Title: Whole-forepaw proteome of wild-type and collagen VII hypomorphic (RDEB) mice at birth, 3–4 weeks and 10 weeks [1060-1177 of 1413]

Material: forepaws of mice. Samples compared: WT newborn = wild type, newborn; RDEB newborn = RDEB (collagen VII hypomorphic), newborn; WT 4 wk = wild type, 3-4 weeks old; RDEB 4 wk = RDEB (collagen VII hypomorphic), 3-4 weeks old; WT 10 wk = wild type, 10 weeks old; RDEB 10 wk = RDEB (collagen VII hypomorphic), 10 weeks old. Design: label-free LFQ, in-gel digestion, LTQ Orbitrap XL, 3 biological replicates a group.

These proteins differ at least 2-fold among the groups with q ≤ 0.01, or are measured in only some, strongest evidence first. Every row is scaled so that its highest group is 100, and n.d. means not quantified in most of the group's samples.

gene name,protein,WT newborn,RDEB newborn,WT 4 wk,RDEB 4 wk,WT 10 wk,RDEB 10 wk
Gstz1,Maleylacetoacetate isomerase,43,39,64,84,100,88
Ap3m1,AP-3 complex subunit mu-1,84,69,100,63,38,36
Pcbp1,Poly(rC)-binding protein 1,100,83,39,48,49,48
Dcakd,Dephospho-CoA kinase domain-containing protein,82,100,49,88,31,40
Sorbs1,Sorbin and SH3 domain-containing protein 1,40,n.d.,44,32,93,100
Rangap1,Ran GTPase-activating protein 1,100,88,52,65,40,52
Pex19,Peroxisomal biogenesis factor 19,36,n.d.,87,46,100,75
Hint2,Adenosine 5'-monophosphoramidase HINT2,46,37,49,31,100,50
Ptpn6,Tyrosine-protein phosphatase non-receptor type 6,31,37,54,89,44,100
Mical1,[F-actin]-monooxygenase MICAL1,64,68,100,89,42,48
Iqgap1,Ras GTPase-activating-like protein IQGAP1,55,44,67,75,71,100
Snrpb2,U2 small nuclear ribonucleoprotein B'',100,82,51,73,35,38
Pkm,Pyruvate kinase PKM,51,62,44,57,100,89
Set,Protein SET,100,82,42,53,40,66
Mtarc2,Mitochondrial amidoxime reducing component 2,72,40,46,46,100,82
Thbs4,Thrombospondin-4,39,43,100,74,74,83
Prmt1,Protein arginine N-methyltransferase 1,100,78,57,80,41,39
Tmtc3,Protein O-mannosyl-transferase TMTC3,72,52,100,69,40,47
Crip2,Cysteine-rich protein 2,36,41,93,63,100,72
Pafah1b1,Platelet-activating factor acetylhydrolase IB subunit beta,73,43,100,96,40,40
Bicd2,Protein bicaudal D homolog 2,33,48,50,57,100,67
Rbbp7,Histone-binding protein RBBP7,100,83,72,71,34,55
Slc25a13,"Electrogenic aspartate/glutamate antiporter SLC25A13, mitochondrial",34,48,71,53,100,78
Ywhaq,14-3-3 protein theta,100,59,64,84,38,54
Anp32b,Acidic leucine-rich nuclear phosphoprotein 32 family member B,77,100,46,37,41,51
Nme1,Nucleoside diphosphate kinase A,37,34,28,69,63,100
Cnn3,Calponin-3,100,90,50,40,52,37
Strn4,Striatin-4,100,65,52,39,34,34
Obscn,non-specific serine/threonine protein kinase,38,43,34,34,100,59
Eif5b,Eukaryotic translation initiation factor 5B,75,91,74,100,34,49
Lgalsl,Galectin-related protein,40,47,87,88,100,84
Cnot1,CCR4-NOT transcription complex subunit 1,100,67,35,76,31,33
Mecr,"Enoyl-[acyl-carrier-protein] reductase, mitochondrial",32,n.d.,42,38,100,59
Hsp90aa1,Heat shock protein HSP 90-alpha,89,100,45,63,49,61
Ndufa6,NADH dehydrogenase [ubiquinone] 1 alpha subcomplex subunit 6,31,40,76,62,100,45
Rfc5,Replication factor C subunit 5,100,66,n.d.,48,n.d.,36
Gosr2,Golgi SNAP receptor complex member 2,32,69,100,90,46,32
Hectd1,E3 ubiquitin-protein ligase HECTD1,100,59,31,55,n.d.,57
Ssr1,Translocon-associated protein subunit alpha,55,62,100,36,33,47
Lamp2,Lysosome-associated membrane glycoprotein 2,96,100,59,79,33,84
Lrrc59,Leucine-rich repeat-containing protein 59,49,51,100,46,49,55
Chp1,Calcineurin B homologous protein 1,36,43,33,65,69,100
Shmt2,"Serine hydroxymethyltransferase, mitochondrial",62,100,56,67,41,62
Arpc3,Actin-related protein 2/3 complex subunit 3,50,41,93,80,76,100
Gsdma,Gasdermin-A,100,78,43,52,46,49
Inpp1,Inositol polyphosphate 1-phosphatase,100,84,83,41,47,49
Hnrnpc,Heterogeneous nuclear ribonucleoproteins C1/C2,87,100,56,67,46,47
Tubg1/Tubg2,Tubulin gamma-1 chain,47,42,75,100,44,37
Cox5a,"Cytochrome c oxidase subunit 5A, mitochondrial",32,37,58,46,100,76
Stx4,Syntaxin-4,40,42,73,75,100,89
Ablim1,Actin-binding LIM protein 1,47,40,42,35,100,61
Chchd3,MICOS complex subunit Mic19,33,57,80,58,100,63
Tecr,Very-long-chain enoyl-CoA reductase,52,43,50,76,100,57
Prpf19,Pre-mRNA-processing factor 19,100,77,63,52,39,53
Gnas,Guanine nucleotide-binding protein G(s) subunit alpha isoforms short,91,78,100,78,38,53
Vps4a,Vacuolar protein sorting-associated protein 4A,32,81,39,69,72,100
Pgam5,"Serine/threonine-protein phosphatase PGAM5, mitochondrial",61,69,31,82,53,100
Atp5f1a,"ATP synthase F(1) complex subunit alpha, mitochondrial",41,56,46,49,100,73
Dera,Deoxyribose-phosphate aldolase,33,52,100,50,60,63
Gm1553,Lacrein,n.d.,n.d.,n.d.,n.d.,22,100
Tgm3,Protein-glutamine gamma-glutamyltransferase E,46,39,74,48,100,71
Ptgr2,Prostaglandin reductase 2,35,56,78,89,94,100
Mtap,S-methyl-5'-thioadenosine phosphorylase,100,77,45,47,35,56
Hspa12a,Heat shock 70 kDa protein 12A,31,39,32,34,100,65
Nucb1,Nucleobindin-1,81,100,96,82,41,56
Lgals9,Galectin-9,40,44,33,66,53,100
Rpl35,Large ribosomal subunit protein uL29,40,34,70,71,90,100
Sumf2,Inactive C-alpha-formylglycine-generating enzyme 2,100,47,60,42,35,44
Nptn,Neuroplastin,35,50,100,45,66,63
Moxd1,DBH-like monooxygenase protein 1,30,n.d.,100,41,37,45
Srsf5,Serine/arginine-rich splicing factor 5,100,90,66,59,30,34
Cct4,T-complex protein 1 subunit delta,92,100,71,70,48,49
Acaa1a,"3-ketoacyl-CoA thiolase A, peroxisomal",43,38,80,61,100,63
Acot7,Cytosolic acyl coenzyme A thioester hydrolase,100,51,47,52,35,61
Dars1,"Aspartate--tRNA ligase, cytoplasmic",100,79,64,58,40,39
Lemd2,LEM domain-containing protein 2,43,45,72,71,100,80
Srpx,Sushi-repeat-containing protein SRPX,75,50,94,61,100,33
Adsl,Adenylosuccinate lyase,37,90,54,45,100,53
Nans,N-acetylneuraminate-9-phosphate synthase,83,78,100,75,45,41
Bcl2l13,Bcl-2-like protein 13,36,54,40,54,100,74
Hibch,"3-hydroxyisobutyryl-CoA hydrolase, mitochondrial",39,45,43,34,100,65
Rpl14,Large ribosomal subunit protein eL14,78,90,100,77,59,45
Hbb-y,Globin b1,29,100,n.d.,n.d.,n.d.,n.d.
Sri,Sorcin,34,43,75,83,85,100
Dsg1b,Desmoglein-1-beta,62,54,70,44,100,77
Hdac1,Histone deacetylase 1,100,55,100,54,40,52
Lzic,Protein LZIC,100,81,32,54,40,58
Psmc5,26S proteasome regulatory subunit 8,89,100,79,69,47,61
Sun1,SUN domain-containing protein 1,34,40,91,100,51,50
Actn4,Alpha-actinin-4,45,57,74,90,85,100
Tmed1,Transmembrane emp24 domain-containing protein 1,98,73,68,100,n.d.,40
Scrn3,Secernin-3,n.d.,n.d.,37,n.d.,100,n.d.
Fndc3b,Fibronectin type III domain-containing protein 3B,95,90,67,100,n.d.,31
Gng5,Guanine nucleotide-binding protein G(I)/G(S)/G(O) subunit gamma-5,n.d.,n.d.,n.d.,n.d.,100,30
Prkaca,cAMP-dependent protein kinase catalytic subunit alpha,93,100,71,61,57,40
Lars1,"Leucine--tRNA ligase, cytoplasmic",69,68,90,100,41,52
Park7,Parkinson disease protein 7 homolog,66,65,41,44,100,64
Naa50,N-alpha-acetyltransferase 50,37,48,64,73,100,94
Sntb2,Beta-2-syntrophin,51,50,100,57,52,42
Hdhd3,Haloacid dehalogenase-like hydrolase domain-containing protein 3,40,52,100,100,41,39
Lrpprc,"Leucine-rich PPR motif-containing protein, mitochondrial",87,93,100,76,40,51
Nudt16,U8 snoRNA-decapping enzyme,n.d.,43,34,n.d.,n.d.,100
Sec23ip,SEC23-interacting protein,76,63,100,67,42,42
Tcp1,T-complex protein 1 subunit alpha,85,100,57,50,43,48
Prkar1a,cAMP-dependent protein kinase type I-alpha regulatory subunit,87,100,62,53,45,41
Tgfbi,Transforming growth factor-beta-induced protein ig-h3,48,47,81,76,100,92
Golga2,Golgin subfamily A member 2,83,76,99,100,47,38
Col6a1,Collagen alpha-1(VI) chain,48,65,63,72,71,100
Napg,Gamma-soluble NSF attachment protein,37,32,40,64,100,41
Fbln5,Fibulin-5,68,56,100,78,32,48
Drg1,Developmentally-regulated GTP-binding protein 1,100,64,78,58,44,36
Ldhb,L-lactate dehydrogenase B chain,49,47,87,43,100,71
Adpgk,ADP-dependent glucokinase,85,100,81,72,33,35
Naca,"Nascent polypeptide-associated complex subunit alpha, muscle-specific form",78,100,55,63,39,60
Gsto1,Glutathione S-transferase omega-1,66,69,45,67,54,100
Lrpap1,Alpha-2-macroglobulin receptor-associated protein,85,63,100,72,45,50
Ncln,BOS complex subunit NCLN,51,35,100,64,40,37
Cyrib,CYFIP-related Rac1 interactor B,39,37,59,88,62,100